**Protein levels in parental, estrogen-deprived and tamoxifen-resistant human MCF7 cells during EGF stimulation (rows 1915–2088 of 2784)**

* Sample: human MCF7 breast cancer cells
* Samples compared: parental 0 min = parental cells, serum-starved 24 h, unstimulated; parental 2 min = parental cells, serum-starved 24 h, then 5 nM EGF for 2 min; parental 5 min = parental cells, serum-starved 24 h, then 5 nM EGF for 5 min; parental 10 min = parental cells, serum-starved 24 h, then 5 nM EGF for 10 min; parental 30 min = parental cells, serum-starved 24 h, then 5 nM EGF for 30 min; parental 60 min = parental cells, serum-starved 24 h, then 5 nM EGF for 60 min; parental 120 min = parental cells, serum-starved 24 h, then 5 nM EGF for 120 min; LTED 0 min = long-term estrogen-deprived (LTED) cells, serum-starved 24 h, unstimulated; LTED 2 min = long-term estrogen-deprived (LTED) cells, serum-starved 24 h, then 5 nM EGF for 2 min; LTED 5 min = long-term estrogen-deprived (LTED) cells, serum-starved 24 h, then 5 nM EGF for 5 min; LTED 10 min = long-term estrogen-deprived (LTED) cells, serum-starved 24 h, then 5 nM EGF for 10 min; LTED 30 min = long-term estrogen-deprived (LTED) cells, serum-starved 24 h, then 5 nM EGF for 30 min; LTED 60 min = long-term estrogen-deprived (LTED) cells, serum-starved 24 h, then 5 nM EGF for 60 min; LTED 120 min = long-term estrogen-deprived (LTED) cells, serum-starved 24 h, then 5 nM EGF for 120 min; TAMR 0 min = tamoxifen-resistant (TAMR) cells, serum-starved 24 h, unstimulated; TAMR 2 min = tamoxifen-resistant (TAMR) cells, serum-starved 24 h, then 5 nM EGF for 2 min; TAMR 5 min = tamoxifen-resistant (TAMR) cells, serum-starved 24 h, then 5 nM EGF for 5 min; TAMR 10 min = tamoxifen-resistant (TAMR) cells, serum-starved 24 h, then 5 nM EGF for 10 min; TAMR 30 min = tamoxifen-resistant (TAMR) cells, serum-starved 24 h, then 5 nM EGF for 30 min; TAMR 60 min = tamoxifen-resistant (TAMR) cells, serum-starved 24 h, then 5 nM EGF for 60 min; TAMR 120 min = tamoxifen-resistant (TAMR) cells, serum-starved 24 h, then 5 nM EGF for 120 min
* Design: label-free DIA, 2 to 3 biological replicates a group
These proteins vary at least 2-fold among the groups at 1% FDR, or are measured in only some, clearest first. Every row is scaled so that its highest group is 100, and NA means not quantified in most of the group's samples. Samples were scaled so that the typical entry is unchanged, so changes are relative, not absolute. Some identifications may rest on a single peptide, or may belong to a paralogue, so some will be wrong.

gene name,parental 0 min,parental 2 min,parental 5 min,parental 10 min,parental 30 min,parental 60 min,parental 120 min,LTED 0 min,LTED 2 min,LTED 5 min,LTED 10 min,LTED 30 min,LTED 60 min,LTED 120 min,TAMR 0 min,TAMR 2 min,TAMR 5 min,TAMR 10 min,TAMR 30 min,TAMR 60 min,TAMR 120 min
TSR2,57,66,58,60,55,49,57,93,95,88,91,95,83,100,66,54,59,66,65,63,60
NPNT,15,NA,NA,NA,NA,NA,NA,48,53,41,38,59,39,58,45,58,74,99,91,81,100
ANP32A,54,54,49,56,53,52,51,85,100,87,84,85,89,84,71,70,65,71,71,72,72
ANXA3,43,48,46,46,47,47,45,96,93,90,86,84,85,84,91,96,88,93,95,100,90
TOP2A,51,48,47,49,45,51,51,77,73,64,70,70,73,73,92,94,76,90,94,100,87
TMEM9,68,84,85,74,78,89,86,100,76,84,71,89,84,76,53,58,55,50,58,45,38
TMEM30B,57,68,65,62,69,66,68,45,44,45,47,42,39,47,76,79,100,77,79,59,81
ITGAM,55,15,NA,NA,40,NA,56,75,100,100,85,95,79,74,NA,20,33,34,NA,NA,NA
RIPOR1,38,48,43,35,39,38,44,81,91,84,97,88,100,87,82,65,68,78,67,75,85
FBXO44,47,43,51,NA,54,45,58,32,28,37,36,37,31,25,68,86,95,NA,95,79,100
KDELR3,100,86,83,69,78,69,81,41,56,47,43,38,55,61,NA,NA,NA,NA,NA,NA,25
NSD1,98,100,92,95,100,96,98,70,66,62,67,65,70,72,58,55,64,50,50,52,53
KIF20A,50,50,49,47,49,42,44,40,40,42,43,40,39,39,88,100,89,94,88,80,84
GPSM1,61,62,63,72,66,63,66,92,100,94,81,87,84,86,NA,NA,45,44,43,29,46
DENR,55,54,56,48,54,56,52,88,83,79,78,81,75,75,94,89,93,95,92,100,96
MRM3,90,93,89,80,83,85,83,52,52,45,44,45,43,50,74,85,100,78,73,72,81
PGPEP1,47,34,33,NA,30,35,33,69,74,84,79,100,80,71,69,46,80,80,74,77,78
ASMTL,47,51,47,51,50,52,50,77,75,76,78,76,75,71,88,83,91,100,96,95,95
RNF13,87,88,86,89,85,82,78,100,84,95,76,95,93,78,42,48,41,47,47,42,45
ITPKC,56,50,46,51,55,48,50,89,84,86,81,100,86,90,53,57,42,56,51,56,49
SLC25A16,42,33,37,35,42,35,44,86,87,90,87,77,86,81,86,85,74,84,100,89,98
GPAT3,76,100,74,84,94,83,79,42,NA,42,NA,34,38,25,NA,32,NA,NA,NA,NA,NA
MTHFS,51,51,51,49,50,52,51,100,80,75,71,71,64,67,51,50,56,53,51,45,52
RERG,78,96,100,80,95,98,94,36,37,47,41,42,37,30,NA,NA,NA,NA,NA,NA,NA
RAB5IF,51,63,60,46,56,60,44,88,100,94,99,70,79,91,36,41,41,39,42,43,36
MIS18A,72,72,55,58,65,67,64,71,64,68,75,100,82,69,NA,37,31,22,35,43,34
CLN5,97,97,85,92,99,86,100,44,44,30,NA,65,82,86,59,54,57,52,60,59,48
NGLY1,48,58,49,67,52,48,65,52,95,89,86,91,92,100,52,43,37,48,43,54,47
FAM114A1,61,68,47,62,60,53,56,64,79,100,77,93,89,76,NA,NA,18,NA,NA,NA,NA
BORCS5,91,97,87,94,100,93,93,60,57,59,58,51,57,59,53,59,49,52,55,46,47
GNE,55,59,60,67,62,63,64,60,42,44,45,43,40,44,82,82,82,95,97,92,100
PARP12,77,87,76,81,80,80,90,51,44,52,52,44,55,44,98,84,75,93,94,98,100
CORO2A,40,NA,34,NA,NA,36,34,93,90,88,100,94,92,82,55,56,NA,52,49,NA,44
SH3BP4,49,49,54,56,50,58,39,100,86,91,91,92,95,100,75,73,75,62,81,66,80
PLCB1,94,92,100,93,87,95,94,41,41,46,50,29,64,74,63,22,NA,NA,NA,NA,NA
ALG12,78,83,76,82,81,84,83,37,50,38,42,45,49,43,70,75,100,86,90,88,72
SYS1,34,38,43,45,42,41,43,64,66,67,61,58,54,60,NA,83,100,95,92,NA,97
TLCD1,90,62,71,53,73,100,96,30,36,36,30,32,33,21,58,77,78,80,68,65,83
TXNDC16,49,52,52,50,58,50,55,94,95,94,95,88,100,81,71,85,75,76,82,71,71
RNF11,84,56,62,72,68,67,66,16,12,14,13,80,91,88,NA,69,100,81,52,NA,59
C1orf52,59,49,54,40,40,53,46,100,82,76,79,80,89,85,56,76,56,65,55,56,55
IREB2,84,90,87,89,93,95,89,95,99,93,84,89,100,100,50,43,53,48,55,48,58
LMO7,44,52,49,49,49,37,48,44,52,51,48,51,44,57,70,67,71,76,69,100,78
DOCK9,49,50,53,53,45,55,56,78,62,73,74,72,65,65,91,83,87,91,100,94,97
RFK,83,77,93,94,97,94,90,52,48,61,48,48,55,56,82,85,87,89,99,100,89
MTMR14,82,75,75,72,75,82,76,97,100,98,99,96,99,88,58,47,58,58,59,54,58
SCAMP4,65,53,60,61,49,62,59,83,80,75,69,94,73,71,95,99,88,89,95,100,89
JMJD7,59,32,52,48,45,32,48,100,100,94,98,96,88,82,78,61,57,51,86,64,80
FZD6,95,100,92,94,99,97,97,72,78,73,76,78,79,80,53,58,54,50,55,47,55
CEP41,93,91,100,99,90,97,90,47,56,66,59,60,57,61,64,66,65,72,57,62,68
PRKAR2B,52,38,47,41,42,46,48,72,69,77,78,80,100,81,30,23,53,17,25,19,45
PTCD2,82,78,92,78,90,96,100,45,48,42,55,62,69,51,37,45,58,38,41,41,39
DNA2,88,90,98,88,100,90,92,30,46,59,41,36,51,44,NA,NA,NA,NA,NA,NA,NA
NUDT16L1,93,83,89,85,78,92,91,52,58,55,58,60,54,44,88,94,90,99,100,97,92
TUBAL3,37,36,44,9,33,43,33,99,76,85,63,100,92,74,22,43,48,46,43,34,36
UPRT,56,62,56,51,66,58,56,87,99,97,100,100,95,100,48,50,53,55,52,49,61
ASPH,71,72,74,72,71,73,70,100,78,70,69,69,70,67,45,44,54,45,45,46,46
MCFD2,80,69,79,96,100,91,78,40,32,41,38,39,44,43,69,63,60,45,65,63,43
ABCA2,97,100,86,82,91,94,77,27,NA,NA,34,NA,45,40,82,76,79,77,76,78,78
ZXDC,47,54,52,50,47,43,52,100,47,67,60,64,54,72,28,25,40,39,38,22,35
NOL10,100,98,93,99,88,92,78,65,60,58,54,57,55,47,94,100,88,72,73,69,65
APOBEC3B,37,27,30,23,32,25,28,84,100,70,73,95,74,44,NA,NA,NA,NA,NA,NA,NA
CAMKMT,100,77,98,84,93,82,82,67,36,34,55,77,80,83,26,32,32,NA,NA,NA,29
RXRB,54,51,56,50,48,57,55,76,69,71,68,73,69,63,84,88,88,93,96,81,100
PSAP,93,87,88,85,87,100,97,47,48,44,51,42,43,48,64,63,73,56,51,57,57
FURIN,14,100,42,71,NA,46,NA,NA,12,NA,NA,NA,NA,NA,NA,NA,NA,NA,NA,NA,NA
TNFRSF10B,46,55,47,53,53,46,52,52,55,51,50,59,50,50,75,83,92,100,97,93,92
LIMK1,NA,50,75,73,63,66,75,53,NA,NA,NA,NA,33,NA,48,74,100,94,98,82,95
NAA40,69,73,67,70,66,72,68,98,100,97,88,91,92,83,51,57,64,57,55,63,46
YBX3,90,96,95,94,83,86,100,50,51,54,55,53,49,57,75,75,74,74,70,66,73
TTC13,63,67,63,62,61,62,62,37,64,60,53,52,49,53,87,100,88,80,83,86,80
DNLZ,71,56,62,56,65,60,60,44,35,45,47,38,46,51,100,87,75,86,86,83,89
SNX7,91,86,93,100,90,93,96,84,73,81,72,77,71,68,44,49,55,53,54,49,57
PALLD,81,90,85,82,81,88,87,62,56,54,53,56,50,58,97,85,89,93,96,100,98
EXD2,85,87,86,89,85,80,87,49,55,53,54,54,50,54,80,85,100,83,82,82,85
CEP76,83,86,83,93,90,89,97,69,61,85,82,85,100,78,NA,38,70,NA,36,47,43
CEP350,93,86,100,96,97,94,99,72,70,74,77,71,84,83,NA,NA,37,NA,NA,NA,NA
ABHD17B,91,90,89,86,87,100,98,62,26,42,50,67,63,39,40,46,48,60,44,56,48
UBP1,54,48,48,50,45,44,40,90,88,96,90,93,100,90,57,58,66,52,67,53,62
NUDT15,75,80,75,82,77,73,80,51,57,55,53,53,52,50,100,87,73,94,91,95,90
MAFK,40,43,39,33,33,38,27,25,39,40,28,30,28,51,60,82,69,86,65,100,90
SETMAR,54,52,53,50,50,50,55,53,63,54,56,49,55,51,92,94,80,89,91,93,100
DCAF12,96,95,100,64,94,86,88,38,22,NA,70,NA,NA,NA,NA,NA,NA,NA,NA,NA,NA
RACGAP1,57,58,58,57,57,50,48,100,92,96,95,90,91,90,97,96,63,96,93,100,90
ZDHHC21,46,43,38,37,52,49,52,99,84,84,86,92,93,94,56,100,93,92,95,77,78
POLL,100,92,93,88,98,87,77,43,20,34,64,41,68,61,NA,77,70,73,73,74,61
FAM83G,55,55,55,57,57,50,58,95,94,100,94,94,95,99,88,83,80,87,85,78,86
NUBPL,52,57,63,61,57,55,61,91,89,91,94,79,91,100,56,65,63,45,62,53,56
MTARC1,67,72,63,67,55,48,49,86,100,63,61,80,51,65,NA,16,NA,NA,NA,NA,NA
PTPRK,99,95,88,100,91,98,94,75,63,72,67,72,69,67,47,48,54,51,55,51,55
CHPF,66,59,60,60,54,58,65,76,100,90,86,93,82,91,37,38,50,35,45,42,44
STON1,37,NA,NA,NA,NA,28,NA,NA,NA,NA,NA,NA,NA,14,51,61,45,81,98,85,100
DCLRE1B,78,74,75,80,75,71,73,88,69,86,88,92,100,98,31,40,54,38,39,NA,39
WWP2,51,57,55,51,43,47,51,61,77,61,70,74,67,62,95,84,100,94,92,88,95
G6PC3,65,59,64,57,61,66,62,55,52,45,56,57,58,44,75,90,90,92,100,97,88
SPRYD4,46,55,57,53,58,58,54,59,61,58,58,62,57,52,82,96,100,96,93,99,91
CLK1,34,32,41,NA,33,33,32,83,NA,NA,73,12,30,31,90,98,91,91,82,100,90
ATG13,95,96,92,80,86,90,93,79,93,91,90,99,100,87,49,53,58,48,54,52,54
SLC2A10,71,73,62,67,75,55,72,86,100,80,78,77,75,75,29,29,50,32,36,31,32
GID4,62,60,57,58,74,74,61,34,24,61,53,NA,59,55,100,89,93,82,95,87,92
MOB1B,60,66,60,61,59,61,58,100,95,89,92,90,87,85,47,40,42,47,48,48,44
AGPAT2,44,46,39,42,48,45,44,77,93,79,70,100,90,62,69,77,94,84,78,81,81
KRT18,100,98,92,83,91,77,89,60,62,59,54,52,49,53,47,51,55,53,55,58,58
POLR2I,95,94,84,96,93,88,80,73,84,76,84,73,91,100,55,42,48,39,45,43,53
TAX1BP1,25,NA,NA,NA,53,NA,18,77,95,92,82,100,72,89,NA,100,NA,NA,NA,NA,NA
ADAT1,100,100,92,94,89,88,97,80,76,75,84,80,73,79,59,64,49,58,57,51,61
RFT1,63,57,63,58,60,56,61,79,87,100,94,94,87,91,49,64,60,64,55,49,61
KRBA1,38,54,43,52,52,45,NA,71,93,100,85,76,73,85,NA,22,NA,NA,NA,NA,NA
MEST,95,100,96,90,81,96,93,61,34,37,37,33,35,35,60,76,60,63,70,56,66
GHITM,83,83,88,90,86,86,90,45,54,54,53,53,56,44,87,96,96,100,98,97,94
CCNB1,58,59,58,59,60,58,61,47,48,47,45,45,46,52,100,84,57,96,93,92,86
IFT70A,79,86,89,97,100,88,97,NA,30,26,67,29,36,43,NA,33,57,46,41,NA,43
ROMO1,62,70,68,72,72,72,71,98,89,88,100,94,97,90,51,44,39,47,48,49,53
SLC9A6,56,50,49,51,35,38,43,86,68,88,89,89,100,67,59,78,65,56,48,61,67
ZCCHC2,80,100,87,89,95,77,91,NA,45,50,NA,NA,NA,NA,58,19,62,43,NA,NA,NA
MBOAT1,29,36,42,46,36,34,37,NA,NA,NA,21,NA,NA,16,94,61,67,61,54,54,100
PRKRIP1,49,49,40,33,40,47,40,98,100,74,68,86,80,67,44,51,61,43,45,43,45
IFT74,97,94,98,93,93,100,93,83,78,77,78,75,85,80,61,53,46,50,50,53,54
MATK,82,85,81,79,79,76,100,NA,26,21,40,34,42,56,74,65,54,70,71,59,72
ANKIB1,56,48,45,50,41,50,48,90,69,100,85,87,87,88,39,33,63,NA,47,35,39
HSP90AA4P,38,26,43,39,41,41,33,96,91,84,79,100,87,92,79,40,72,65,79,66,74
SPDEF,100,94,95,91,90,90,93,57,57,57,58,57,59,59,39,47,61,41,59,38,56
PDZD8,46,57,51,56,57,45,51,95,90,97,97,100,92,88,62,69,64,60,73,74,70
NHSL1,100,100,85,93,90,100,92,43,32,NA,44,NA,48,65,64,59,57,54,60,66,39
SYNJ2BP,52,48,56,47,51,51,50,100,92,93,85,100,89,79,79,89,86,79,83,83,79
GALNT1,81,99,93,87,89,100,96,47,45,44,52,61,50,45,67,64,94,72,59,52,73
DERPC,86,65,74,72,66,70,61,80,55,88,100,72,86,98,41,38,41,52,NA,NA,44
CRELD2,100,91,91,96,85,88,85,54,55,48,62,52,54,58,67,69,68,54,52,53,51
NPRL3,92,87,89,79,82,100,82,87,67,77,81,74,80,71,39,48,63,51,46,47,50
GALNT4,85,83,83,80,75,85,86,35,47,53,54,49,49,50,82,80,100,88,90,80,71
RBL2,43,44,45,45,41,36,37,52,57,71,62,59,74,65,85,85,98,83,94,79,100
BCORL1,46,53,46,38,49,42,46,92,71,49,57,59,57,55,81,84,100,76,69,74,82
BGN,100,90,90,74,89,79,84,NA,NA,NA,NA,NA,NA,NA,NA,NA,NA,NA,NA,34,NA
PGRMC2,50,56,60,47,52,56,51,81,82,88,82,91,89,74,99,100,97,97,96,96,92
STEAP3,47,54,53,49,61,52,58,52,53,60,54,49,56,55,88,100,95,82,90,84,86
SNUPN,49,65,64,70,66,72,66,85,94,100,89,82,92,99,45,45,58,44,40,55,44
PRUNE2,22,17,17,17,17,15,14,NA,100,NA,NA,NA,NA,NA,NA,NA,NA,NA,NA,NA,NA
PPIP5K1,82,90,81,88,89,93,91,96,92,96,96,92,100,95,46,43,50,59,49,48,54
ETNK1,97,100,100,80,90,96,97,80,85,81,74,80,77,84,44,54,56,54,48,43,61
PARL,51,41,47,47,47,45,51,100,76,66,60,81,69,64,72,72,85,74,69,73,72
ANTXR2,46,27,31,47,45,33,NA,68,100,81,90,83,80,66,NA,NA,NA,NA,NA,NA,NA
PHLDB3,39,46,45,48,36,39,43,66,84,92,92,100,83,96,51,57,50,53,47,50,56
YJU2B,63,32,50,NA,44,47,44,10,100,9,48,61,72,69,57,27,NA,33,48,46,34
E2F4,56,58,63,51,51,55,54,58,62,67,58,49,62,56,97,86,93,87,100,98,92
ACTR5,89,97,88,100,98,92,95,46,50,52,51,49,52,57,63,62,60,61,66,63,62
SRCIN1,49,56,53,57,57,47,50,52,100,79,77,71,65,83,32,34,50,33,36,33,36
PTER,78,63,73,53,72,82,68,53,28,41,49,44,37,47,93,93,98,95,100,90,100
TMBIM6,85,72,100,92,87,80,87,39,39,40,42,44,39,38,76,77,83,72,72,65,68
SH3YL1,50,44,59,51,62,57,70,23,78,82,88,100,97,85,42,35,41,55,35,57,51
UBE3B,94,92,94,83,94,100,98,73,69,66,85,69,93,83,NA,35,41,NA,NA,NA,76
OIP5,94,83,79,84,80,85,83,32,66,82,87,70,83,100,53,50,35,46,49,51,45
B9D1,86,70,82,93,88,91,100,NA,NA,NA,NA,24,NA,NA,NA,NA,NA,NA,NA,NA,NA
AGGF1,94,100,93,87,98,96,90,75,78,76,65,64,72,72,54,50,64,48,44,63,54
SRGAP1,98,98,99,98,99,99,100,93,89,95,78,88,87,88,38,53,29,30,35,39,38
VMA21,26,25,38,22,38,40,24,50,70,89,71,89,88,62,77,90,100,96,81,83,80
DCAF16,43,46,37,38,38,33,36,79,100,97,96,99,85,90,64,46,66,53,46,54,57
SGK3,90,87,86,84,89,91,100,NA,NA,NA,33,43,36,50,NA,NA,NA,NA,NA,NA,NA
BARD1,50,53,51,52,53,49,52,79,100,77,78,87,89,81,41,38,46,41,35,NA,42
EPG5,94,83,94,84,88,81,100,73,57,70,67,53,67,72,53,22,67,42,52,37,52
EPHB2,55,74,56,69,58,64,61,100,67,62,65,68,60,57,42,41,24,41,45,30,37
INPP5A,44,39,53,42,45,44,40,81,83,72,73,81,79,73,98,85,100,85,90,84,96
TMEM256,78,74,71,81,80,78,68,61,50,45,51,50,47,57,95,86,100,93,85,98,83
MAP3K20,46,44,39,50,59,43,51,100,95,86,81,90,83,83,75,72,63,79,74,87,74
TYRO3,40,33,37,42,26,NA,37,45,46,39,47,36,56,55,89,84,79,91,100,88,84
KLHL36,85,98,89,99,100,98,90,21,41,47,46,39,58,44,NA,36,50,NA,NA,NA,52
BMP2K,95,93,92,100,92,97,91,75,83,82,80,78,79,85,49,58,51,51,55,51,51
UBTD2,79,100,98,93,90,77,88,61,80,76,68,72,61,80,54,44,45,55,44,35,49
PARP1,63,70,73,76,82,89,86,35,40,40,68,73,74,100,43,52,61,58,77,81,92
B2M,90,100,92,93,83,82,98,67,78,74,89,69,60,91,52,47,47,54,52,37,50
CHURC1,80,86,92,89,95,89,100,42,56,45,41,41,40,54,56,47,45,49,53,57,49
ARNT2,NA,NA,19,NA,NA,NA,NA,69,83,86,92,91,100,61,NA,NA,NA,NA,NA,NA,NA
PDLIM2,100,92,82,75,78,79,83,14,22,21,42,66,74,59,45,NA,NA,49,34,NA,47
LRRC14,97,93,90,91,96,94,100,NA,NA,NA,NA,27,NA,NA,49,44,NA,78,76,NA,77
ANXA11,8,14,27,41,32,49,43,100,48,80,99,65,92,34,80,13,23,40,64,96,24